Title: Protein levels in parental and BRG1-knockout human HCT116 colorectal cancer cells over eight months of culture (1 to 143 of 1151)

BRG1 (SMARCA4) is the ATPase subunit of the SWI/SNF chromatin-remodelling complex and a tumour suppressor that is often lost in cancer. A BRG1 knockout clone was made by CRISPR-Cas9 editing in the chromosomally stable HCT116 colorectal cancer line. The knockout and the parental cells were grown side by side for eight months and sampled at an early point and at four and eight months. Over this period the knockout cells recovered fitness and gained extra copies of chromosome 18.

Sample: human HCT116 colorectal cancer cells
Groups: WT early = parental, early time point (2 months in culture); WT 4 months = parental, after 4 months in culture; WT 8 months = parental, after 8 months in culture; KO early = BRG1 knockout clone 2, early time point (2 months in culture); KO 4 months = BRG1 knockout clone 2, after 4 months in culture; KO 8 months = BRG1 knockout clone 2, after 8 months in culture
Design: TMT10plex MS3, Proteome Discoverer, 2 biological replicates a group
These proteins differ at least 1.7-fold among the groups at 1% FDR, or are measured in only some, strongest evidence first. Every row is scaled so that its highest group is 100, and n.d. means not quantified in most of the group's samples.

VIM Vimentin [WT early = <1, WT 4 months = 1, WT 8 months = 2, KO early = 49, KO 4 months = 100, KO 8 months = 21]
SMARCA4 SWI/SNF-related matrix-associated actin-dependent regulator of chromatin subfamily A member 4 [WT early = 100, WT 4 months = 96, WT 8 months = 96, KO early = 6, KO 4 months = 6, KO 8 months = 4]
ACSL5 Long-chain-fatty-acid--CoA ligase 5 [WT early = 51, WT 4 months = 78, WT 8 months = 100, KO early = 5, KO 4 months = 7, KO 8 months = 3]
KRT7 Keratin, type II cytoskeletal 7 [WT early = 100, WT 4 months = 62, WT 8 months = 27, KO early = 13, KO 4 months = 35, KO 8 months = 3]
TGM2 Protein-glutamine gamma-glutamyltransferase 2 [WT early = 3, WT 4 months = 3, WT 8 months = 3, KO early = 26, KO 4 months = 50, KO 8 months = 100]
SUSD2 Sushi domain-containing protein 2 [WT early = 4, WT 4 months = 4, WT 8 months = 4, KO early = 100, KO 4 months = 68, KO 8 months = 55]
SLC2A3 Solute carrier family 2, facilitated glucose transporter member 3 [WT early = <1, WT 4 months = <1, WT 8 months = <1, KO early = 25, KO 4 months = 40, KO 8 months = 100]
EREG Proepiregulin [WT early = 91, WT 4 months = 100, WT 8 months = 81, KO early = 4, KO 4 months = 7, KO 8 months = 8]
AREG Amphiregulin [WT early = 40, WT 4 months = 68, WT 8 months = 100, KO early = 3, KO 4 months = 9, KO 8 months = 10]
ABCC2 ATP-binding cassette sub-family C member 2 [WT early = 74, WT 4 months = 71, WT 8 months = 100, KO early = 6, KO 4 months = 8, KO 8 months = 6]
S100A14 Protein S100-A14 [WT early = 94, WT 4 months = 92, WT 8 months = 100, KO early = 5, KO 4 months = 7, KO 8 months = 4]
FKBP10 Peptidyl-prolyl cis-trans isomerase FKBP10 [WT early = 57, WT 4 months = 40, WT 8 months = 8, KO early = 100, KO 4 months = 98, KO 8 months = 89]
CORO1A Coronin-1A [WT early = 15, WT 4 months = 12, WT 8 months = 12, KO early = 100, KO 4 months = 48, KO 8 months = 41]
VSNL1 Visinin-like protein 1 [WT early = 100, WT 4 months = 69, WT 8 months = 26, KO early = 9, KO 4 months = 6, KO 8 months = 5]
ERO1B ERO1-like protein beta [WT early = 11, WT 4 months = 12, WT 8 months = 12, KO early = 100, KO 4 months = 34, KO 8 months = 26]
CAP2 Adenylyl cyclase-associated protein 2 [WT early = 14, WT 4 months = 15, WT 8 months = 14, KO early = 100, KO 4 months = 54, KO 8 months = 54]
CAV2 Caveolin-2 [WT early = 100, WT 4 months = 83, WT 8 months = 97, KO early = 11, KO 4 months = 43, KO 8 months = 90]
STK39 STE20/SPS1-related proline-alanine-rich protein kinase [WT early = 100, WT 4 months = 86, WT 8 months = 79, KO early = 18, KO 4 months = 20, KO 8 months = 15]
PPP3CA Protein phosphatase 3 catalytic subunit alpha [WT early = 100, WT 4 months = 91, WT 8 months = 88, KO early = 28, KO 4 months = 24, KO 8 months = 14]
CCN1 CCN family member 1 [WT early = 8, WT 4 months = 10, WT 8 months = 8, KO early = 62, KO 4 months = 59, KO 8 months = 100]
EPCAM Epithelial cell adhesion molecule [WT early = 100, WT 4 months = 98, WT 8 months = 96, KO early = 15, KO 4 months = 35, KO 8 months = 36]
TGFB2 Transforming growth factor beta-2 proprotein [WT early = 10, WT 4 months = 9, WT 8 months = 10, KO early = 28, KO 4 months = 74, KO 8 months = 100]
THBS1 Thrombospondin-1 [WT early = 12, WT 4 months = 11, WT 8 months = 9, KO early = 37, KO 4 months = 43, KO 8 months = 100]
CAVIN1 Caveolae-associated protein 1 [WT early = 62, WT 4 months = 54, WT 8 months = 57, KO early = 15, KO 4 months = 49, KO 8 months = 100]
NES Nestin [WT early = 30, WT 4 months = 24, WT 8 months = 15, KO early = 100, KO 4 months = 72, KO 8 months = 29]
ENO2 Gamma-enolase [WT early = 37, WT 4 months = 32, WT 8 months = 16, KO early = 100, KO 4 months = 69, KO 8 months = 74]
LGALS8 Galectin-8 [WT early = 17, WT 4 months = 18, WT 8 months = 19, KO early = 100, KO 4 months = 57, KO 8 months = 50]
ANXA3 Annexin A3 [WT early = 100, WT 4 months = 100, WT 8 months = 87, KO early = 17, KO 4 months = 48, KO 8 months = 46]
SMTN Smoothelin [WT early = 100, WT 4 months = 79, WT 8 months = 51, KO early = 16, KO 4 months = 15, KO 8 months = 12]
ALDH1A3 Retinaldehyde dehydrogenase 3 [WT early = 100, WT 4 months = 76, WT 8 months = 33, KO early = 19, KO 4 months = 52, KO 8 months = 43]
CRIP2 Cysteine-rich protein 2 [WT early = 16, WT 4 months = 14, WT 8 months = 12, KO early = 100, KO 4 months = 63, KO 8 months = 47]
SEMA3A Semaphorin-3A [WT early = 6, WT 4 months = 14, WT 8 months = 13, KO early = 100, KO 4 months = 88, KO 8 months = 74]
F3 Tissue factor [WT early = 82, WT 4 months = 95, WT 8 months = 100, KO early = 15, KO 4 months = 27, KO 8 months = 36]
MAP4K5 Mitogen-activated protein kinase kinase kinase kinase 5 [WT early = 88, WT 4 months = 59, WT 8 months = 14, KO early = 91, KO 4 months = 86, KO 8 months = 100]
CEND1 Cell cycle exit and neuronal differentiation protein 1 [WT early = 13, WT 4 months = 8, WT 8 months = 9, KO early = 100, KO 4 months = 87, KO 8 months = 100]
CAV1 Caveolin-1 [WT early = 98, WT 4 months = 77, WT 8 months = 83, KO early = 13, KO 4 months = 41, KO 8 months = 100]
TIAM1 Rho guanine nucleotide exchange factor TIAM1 [WT early = 26, WT 4 months = 25, WT 8 months = 20, KO early = 100, KO 4 months = 60, KO 8 months = 57]
DPYSL3 Dihydropyrimidinase-related protein 3 [WT early = 77, WT 4 months = 88, WT 8 months = 100, KO early = 42, KO 4 months = 31, KO 8 months = 18]
IQGAP2 Ras GTPase-activating-like protein IQGAP2 [WT early = 14, WT 4 months = 18, WT 8 months = 14, KO early = 94, KO 4 months = 94, KO 8 months = 100]
MRC2 C-type mannose receptor 2 [WT early = 13, WT 4 months = 15, WT 8 months = 11, KO early = 100, KO 4 months = 54, KO 8 months = 57]
AP1M2 AP-1 complex subunit mu-2 [WT early = 97, WT 4 months = 94, WT 8 months = 100, KO early = 20, KO 4 months = 49, KO 8 months = 43]
DHRS3 Short-chain dehydrogenase/reductase 3 [WT early = 100, WT 4 months = 96, WT 8 months = 86, KO early = 15, KO 4 months = 31, KO 8 months = 27]
IL18 Interleukin-18 [WT early = 28, WT 4 months = 22, WT 8 months = 24, KO early = 43, KO 4 months = 71, KO 8 months = 100]
ESRP1 Epithelial splicing regulatory protein 1 [WT early = 100, WT 4 months = 97, WT 8 months = 97, KO early = 22, KO 4 months = 47, KO 8 months = 42]
ADIRF Adipogenesis regulatory factor [WT early = 100, WT 4 months = 97, WT 8 months = 87, KO early = 52, KO 4 months = 43, KO 8 months = 18]
PPME1 Protein phosphatase methylesterase 1 [WT early = 24, WT 4 months = 23, WT 8 months = 26, KO early = 63, KO 4 months = 61, KO 8 months = 100]
DPYSL2 Dihydropyrimidinase-related protein 2 [WT early = 28, WT 4 months = 26, WT 8 months = 24, KO early = 100, KO 4 months = 78, KO 8 months = 70]
PDLIM1 PDZ and LIM domain protein 1 [WT early = 55, WT 4 months = 59, WT 8 months = 59, KO early = 22, KO 4 months = 67, KO 8 months = 100]
MTUS1 Microtubule-associated tumor suppressor 1 [WT early = 100, WT 4 months = 92, WT 8 months = 73, KO early = 19, KO 4 months = 19, KO 8 months = 19]
BCL7B B-cell CLL/lymphoma 7 protein family member B [WT early = 100, WT 4 months = 92, WT 8 months = 89, KO early = 20, KO 4 months = 22, KO 8 months = 16]
PEAK1 Inactive tyrosine-protein kinase PEAK1 [WT early = 18, WT 4 months = 20, WT 8 months = 17, KO early = 100, KO 4 months = 54, KO 8 months = 36]
RBMS2 RNA-binding motif, single-stranded-interacting protein 2 [WT early = 42, WT 4 months = 32, WT 8 months = 21, KO early = 80, KO 4 months = 97, KO 8 months = 100]
GSN Gelsolin [WT early = 26, WT 4 months = 24, WT 8 months = 22, KO early = 100, KO 4 months = 70, KO 8 months = 59]
MICAL1 [F-actin]-monooxygenase MICAL1 [WT early = 23, WT 4 months = 23, WT 8 months = 24, KO early = 100, KO 4 months = 71, KO 8 months = 58]
LAD1 Ladinin-1 [WT early = 98, WT 4 months = 99, WT 8 months = 100, KO early = 23, KO 4 months = 48, KO 8 months = 58]
CRAT Carnitine O-acetyltransferase [WT early = 30, WT 4 months = 72, WT 8 months = 100, KO early = 26, KO 4 months = 21, KO 8 months = 15]
MAP1B Microtubule-associated protein 1B [WT early = 31, WT 4 months = 32, WT 8 months = 25, KO early = 100, KO 4 months = 64, KO 8 months = 76]
FBXO2 F-box only protein 2 [WT early = 38, WT 4 months = 31, WT 8 months = 25, KO early = 100, KO 4 months = 74, KO 8 months = 74]
IFIT1 Antiviral innate immune response effector IFIT1 [WT early = 25, WT 4 months = 24, WT 8 months = 20, KO early = 85, KO 4 months = 92, KO 8 months = 100]
CBR3 Carbonyl reductase [NADPH] 3 [WT early = 26, WT 4 months = 28, WT 8 months = 21, KO early = 100, KO 4 months = 83, KO 8 months = 99]
CAMK1D Calcium/calmodulin-dependent protein kinase type 1D [WT early = 23, WT 4 months = 25, WT 8 months = 21, KO early = 100, KO 4 months = 55, KO 8 months = 52]
AP3S2 AP-3 complex subunit sigma-2 [WT early = 16, WT 4 months = 11, WT 8 months = 11, KO early = 100, KO 4 months = 32, KO 8 months = 18]
DDAH2 Putative hydrolase DDAH2 [WT early = 23, WT 4 months = 21, WT 8 months = 23, KO early = 100, KO 4 months = 53, KO 8 months = 45]
SLC4A7 Sodium bicarbonate cotransporter 3 [WT early = 27, WT 4 months = 27, WT 8 months = 27, KO early = 100, KO 4 months = 78, KO 8 months = 72]
S100A4 Protein S100-A4 [WT early = 100, WT 4 months = 58, WT 8 months = 32, KO early = 79, KO 4 months = 52, KO 8 months = 23]
BCAM Basal cell adhesion molecule [WT early = 38, WT 4 months = 37, WT 8 months = 23, KO early = 100, KO 4 months = 56, KO 8 months = 38]
SEC14L2 SEC14-like protein 2 [WT early = 31, WT 4 months = 28, WT 8 months = 27, KO early = 100, KO 4 months = 71, KO 8 months = 67]
CKMT1A Creatine kinase U-type, mitochondrial [WT early = 77, WT 4 months = 80, WT 8 months = 100, KO early = 25, KO 4 months = 30, KO 8 months = 50]
ITSN1 Intersectin-1 [WT early = 37, WT 4 months = 37, WT 8 months = 28, KO early = 100, KO 4 months = 97, KO 8 months = 97]
LIMA1 LIM domain and actin-binding protein 1 [WT early = 87, WT 4 months = 80, WT 8 months = 79, KO early = 26, KO 4 months = 66, KO 8 months = 100]
RAB25 Ras-related protein Rab-25 [WT early = 91, WT 4 months = 100, WT 8 months = 96, KO early = 16, KO 4 months = 46, KO 8 months = 39]
RDH10 Retinol dehydrogenase 10 [WT early = 81, WT 4 months = 86, WT 8 months = 100, KO early = 18, KO 4 months = 30, KO 8 months = 34]
ST14 Suppressor of tumorigenicity 14 protein [WT early = 100, WT 4 months = 96, WT 8 months = 93, KO early = 23, KO 4 months = 51, KO 8 months = 53]
PALM Paralemmin-1 [WT early = 27, WT 4 months = 22, WT 8 months = 22, KO early = 100, KO 4 months = 64, KO 8 months = 50]
NEBL Nebulette [WT early = 19, WT 4 months = 20, WT 8 months = 22, KO early = 100, KO 4 months = 70, KO 8 months = 66]
CD59 CD59 glycoprotein [WT early = 30, WT 4 months = 29, WT 8 months = 26, KO early = 100, KO 4 months = 63, KO 8 months = 50]
PGM2L1 Glucose 1,6-bisphosphate synthase [WT early = 28, WT 4 months = 27, WT 8 months = 29, KO early = 100, KO 4 months = 80, KO 8 months = 92]
KRT20 Keratin, type I cytoskeletal 20 [WT early = 23, WT 4 months = 22, WT 8 months = 28, KO early = 100, KO 4 months = 97, KO 8 months = 55]
CDH1 Cadherin-1 [WT early = 89, WT 4 months = 100, WT 8 months = 76, KO early = 17, KO 4 months = 43, KO 8 months = 31]
PBRM1 Protein polybromo-1 [WT early = 100, WT 4 months = 95, WT 8 months = 100, KO early = 32, KO 4 months = 34, KO 8 months = 30]
GLDC Glycine dehydrogenase (decarboxylating), mitochondrial [WT early = 24, WT 4 months = 24, WT 8 months = 20, KO early = 100, KO 4 months = 54, KO 8 months = 44]
PKP3 Plakophilin-3 [WT early = 94, WT 4 months = 92, WT 8 months = 100, KO early = 27, KO 4 months = 52, KO 8 months = 46]
CUL4B Cullin-4B [WT early = 35, WT 4 months = 32, WT 8 months = 30, KO early = 100, KO 4 months = 82, KO 8 months = 94]
CRYBG1 Beta/gamma crystallin domain-containing protein 1 [WT early = 100, WT 4 months = 85, WT 8 months = 100, KO early = 17, KO 4 months = 53, KO 8 months = 52]
CDC42BPA Serine/threonine-protein kinase MRCK alpha [WT early = 32, WT 4 months = 34, WT 8 months = 29, KO early = 100, KO 4 months = 71, KO 8 months = 61]
PM20D2 Xaa-Arg dipeptidase [WT early = 96, WT 4 months = 99, WT 8 months = 100, KO early = 30, KO 4 months = 38, KO 8 months = 44]
OPTN Optineurin [WT early = 32, WT 4 months = 31, WT 8 months = 30, KO early = 100, KO 4 months = 97, KO 8 months = 85]
S100A16 Protein S100-A16 [WT early = 100, WT 4 months = 90, WT 8 months = 98, KO early = 48, KO 4 months = 39, KO 8 months = 24]
RNF141 RING finger protein 141 [WT early = 100, WT 4 months = 97, WT 8 months = 87, KO early = 20, KO 4 months = 37, KO 8 months = 31]
PEG10 Retrotransposon-derived protein PEG10 [WT early = 26, WT 4 months = 23, WT 8 months = 16, KO early = 30, KO 4 months = 100, KO 8 months = 15]
SLC38A2 Sodium-coupled neutral amino acid symporter 2 [WT early = 79, WT 4 months = 79, WT 8 months = 100, KO early = 31, KO 4 months = 37, KO 8 months = 30]
NQO1 NAD(P)H dehydrogenase [quinone] 1 [WT early = 36, WT 4 months = 33, WT 8 months = 28, KO early = 100, KO 4 months = 52, KO 8 months = 46]
SORBS1 Sorbin and SH3 domain-containing protein 1 [WT early = 28, WT 4 months = 30, WT 8 months = 25, KO early = 100, KO 4 months = 98, KO 8 months = 65]
PSMB9 Proteasome subunit beta type-9 [WT early = 37, WT 4 months = 29, WT 8 months = 25, KO early = 100, KO 4 months = 80, KO 8 months = 97]
SULT1A4 Sulfotransferase 1A4 [WT early = 73, WT 4 months = 85, WT 8 months = 100, KO early = 26, KO 4 months = 39, KO 8 months = 17]
SEPTIN6 Septin-6 [WT early = 35, WT 4 months = 31, WT 8 months = 23, KO early = 100, KO 4 months = 61, KO 8 months = 61]
MET Hepatocyte growth factor receptor [WT early = 93, WT 4 months = 100, WT 8 months = 89, KO early = 16, KO 4 months = 25, KO 8 months = 27]
TMT1B Thiol S-methyltransferase TMT1B [WT early = 42, WT 4 months = 34, WT 8 months = 32, KO early = 100, KO 4 months = 91, KO 8 months = 94]
GLRX Glutaredoxin-1 [WT early = 34, WT 4 months = 29, WT 8 months = 27, KO early = 100, KO 4 months = 88, KO 8 months = 78]
HLA-DRB1 HLA class II histocompatibility antigen, DRB1 beta chain [WT early = 13, WT 4 months = 12, WT 8 months = 14, KO early = 100, KO 4 months = 81, KO 8 months = 77]
CAVIN3 Caveolae-associated protein 3 [WT early = 100, WT 4 months = 89, WT 8 months = 73, KO early = 30, KO 4 months = 60, KO 8 months = 55]
GGH Gamma-glutamyl hydrolase [WT early = 33, WT 4 months = 33, WT 8 months = 31, KO early = 100, KO 4 months = 60, KO 8 months = 59]
VWA5A von Willebrand factor A domain-containing protein 5A [WT early = 25, WT 4 months = 25, WT 8 months = 22, KO early = 100, KO 4 months = 66, KO 8 months = 52]
HSPB8 Heat shock protein beta-8 [WT early = 26, WT 4 months = 29, WT 8 months = 30, KO early = 62, KO 4 months = 83, KO 8 months = 100]
APOBEC3F DNA dC->dU-editing enzyme APOBEC-3F [WT early = 28, WT 4 months = 29, WT 8 months = 29, KO early = 100, KO 4 months = 76, KO 8 months = 66]
RIGI Antiviral innate immune response receptor RIG-I [WT early = 36, WT 4 months = 33, WT 8 months = 30, KO early = 100, KO 4 months = 94, KO 8 months = 87]
CRIP1 Cysteine-rich protein 1 [WT early = 39, WT 4 months = 30, WT 8 months = 25, KO early = 100, KO 4 months = 72, KO 8 months = 54]
MAP7 Ensconsin [WT early = 97, WT 4 months = 100, WT 8 months = 98, KO early = 32, KO 4 months = 52, KO 8 months = 51]
MYO6 Unconventional myosin-VI [WT early = 94, WT 4 months = 91, WT 8 months = 100, KO early = 31, KO 4 months = 83, KO 8 months = 85]
GDA Guanine deaminase [WT early = 100, WT 4 months = 89, WT 8 months = 81, KO early = 38, KO 4 months = 66, KO 8 months = 32]
ICAM1 Intercellular adhesion molecule 1 [WT early = 40, WT 4 months = 65, WT 8 months = 100, KO early = 59, KO 4 months = 70, KO 8 months = 19]
ARHGAP26 Rho GTPase-activating protein 26 [WT early = 65, WT 4 months = 64, WT 8 months = 100, KO early = 19, KO 4 months = 19, KO 8 months = 23]
SHROOM3 Protein Shroom3 [WT early = 100, WT 4 months = 98, WT 8 months = 82, KO early = 18, KO 4 months = 51, KO 8 months = 70]
FN3K Fructosamine-3-kinase [WT early = 37, WT 4 months = 28, WT 8 months = 21, KO early = 100, KO 4 months = 68, KO 8 months = 53]
FHL1 Four and a half LIM domains protein 1 [WT early = 37, WT 4 months = 40, WT 8 months = 28, KO early = 100, KO 4 months = 73, KO 8 months = 81]
OPLAH 5-oxoprolinase [WT early = 39, WT 4 months = 35, WT 8 months = 27, KO early = 100, KO 4 months = 56, KO 8 months = 50]
PPP3R1 Calcineurin subunit B type 1 [WT early = 98, WT 4 months = 100, WT 8 months = 88, KO early = 44, KO 4 months = 41, KO 8 months = 33]
IKBIP Inhibitor of nuclear factor kappa-B kinase-interacting protein [WT early = 34, WT 4 months = 35, WT 8 months = 33, KO early = 100, KO 4 months = 78, KO 8 months = 77]
SH3BGRL Adapter SH3BGRL [WT early = 40, WT 4 months = 35, WT 8 months = 32, KO early = 100, KO 4 months = 75, KO 8 months = 58]
MISP Mitotic interactor and substrate of PLK1 [WT early = 86, WT 4 months = 94, WT 8 months = 100, KO early = 33, KO 4 months = 52, KO 8 months = 40]
PKP2 Plakophilin-2 [WT early = 100, WT 4 months = 100, WT 8 months = 84, KO early = 30, KO 4 months = 75, KO 8 months = 95]
PHLDB2 Pleckstrin homology-like domain family B member 2 [WT early = 100, WT 4 months = 99, WT 8 months = 90, KO early = 29, KO 4 months = 66, KO 8 months = 82]
Q6ZSR9 Uncharacterized protein FLJ45252 [WT early = 64, WT 4 months = 56, WT 8 months = 21, KO early = 97, KO 4 months = 100, KO 8 months = 98]
CLDN4 Claudin-4 [WT early = 100, WT 4 months = 90, WT 8 months = 70, KO early = 39, KO 4 months = 50, KO 8 months = 21]
POFUT2 GDP-fucose protein O-fucosyltransferase 2 [WT early = 40, WT 4 months = 38, WT 8 months = 32, KO early = 88, KO 4 months = 89, KO 8 months = 100]
CCND3 G1/S-specific cyclin-D3 [WT early = 31, WT 4 months = 19, WT 8 months = 26, KO early = 68, KO 4 months = 77, KO 8 months = 100]
TUBB6 Tubulin beta-6 chain [WT early = 34, WT 4 months = 32, WT 8 months = 38, KO early = 39, KO 4 months = 71, KO 8 months = 100]
S100A2 Protein S100-A2 [WT early = 49, WT 4 months = 33, WT 8 months = 33, KO early = 49, KO 4 months = 100, KO 8 months = 25]
UPP1 Uridine phosphorylase 1 [WT early = 80, WT 4 months = 100, WT 8 months = 63, KO early = 26, KO 4 months = 22, KO 8 months = 18]
PTGR1 Prostaglandin reductase 1 [WT early = 34, WT 4 months = 34, WT 8 months = 36, KO early = 100, KO 4 months = 76, KO 8 months = 85]
FRAS1 Extracellular matrix organizing protein FRAS1 [WT early = 100, WT 4 months = 96, WT 8 months = 76, KO early = 25, KO 4 months = 40, KO 8 months = 41]
PAPSS2 Bifunctional 3'-phosphoadenosine 5'-phosphosulfate synthase 2 [WT early = 31, WT 4 months = 34, WT 8 months = 36, KO early = 94, KO 4 months = 82, KO 8 months = 100]
BCL7C B-cell CLL/lymphoma 7 protein family member C [WT early = 100, WT 4 months = 99, WT 8 months = 87, KO early = 35, KO 4 months = 37, KO 8 months = 30]
CDK6 Cyclin-dependent kinase 6 [WT early = 39, WT 4 months = 39, WT 8 months = 34, KO early = 80, KO 4 months = 90, KO 8 months = 100]
AAK1 AP2-associated protein kinase 1 [WT early = 63, WT 4 months = 55, WT 8 months = 33, KO early = 100, KO 4 months = 100, KO 8 months = 96]
MTM1 Myotubularin [WT early = 32, WT 4 months = 34, WT 8 months = 32, KO early = 38, KO 4 months = 60, KO 8 months = 100]
SH3BP4 SH3 domain-binding protein 4 [WT early = 41, WT 4 months = 42, WT 8 months = 32, KO early = 100, KO 4 months = 97, KO 8 months = 77]
NFAT5 Nuclear factor of activated T-cells 5 [WT early = 42, WT 4 months = 35, WT 8 months = 32, KO early = 100, KO 4 months = 93, KO 8 months = 93]
BDH2 Dehydrogenase/reductase SDR family member 6 [WT early = 22, WT 4 months = 24, WT 8 months = 29, KO early = 100, KO 4 months = 36, KO 8 months = 40]
KDF1 Keratinocyte differentiation factor 1 [WT early = 92, WT 4 months = 100, WT 8 months = 92, KO early = 20, KO 4 months = 59, KO 8 months = 63]
ITGB4 Integrin beta-4 [WT early = 49, WT 4 months = 43, WT 8 months = 33, KO early = 100, KO 4 months = 44, KO 8 months = 29]
SHFL Shiftless antiviral inhibitor of ribosomal frameshifting protein [WT early = 25, WT 4 months = 17, WT 8 months = 20, KO early = 100, KO 4 months = 59, KO 8 months = 41]
L1CAM Neural cell adhesion molecule L1 [WT early = 36, WT 4 months = 29, WT 8 months = 23, KO early = 100, KO 4 months = 84, KO 8 months = 65]

SMARCA4 falls to a few percent of the parental level in every knockout sample, which confirms the deletion. Epithelial proteins such as EPCAM, S100A14, ABCC2 and the EGFR ligands EREG and AREG are much lower in the knockout. Vimentin, TGM2, THBS1, TGFB2, CCN1 and the glucose transporter SLC2A3 rise in the knockout, several of them most strongly at eight months, though only one knockout clone was profiled, so some differences may reflect clonal variation rather than BRG1 loss itself.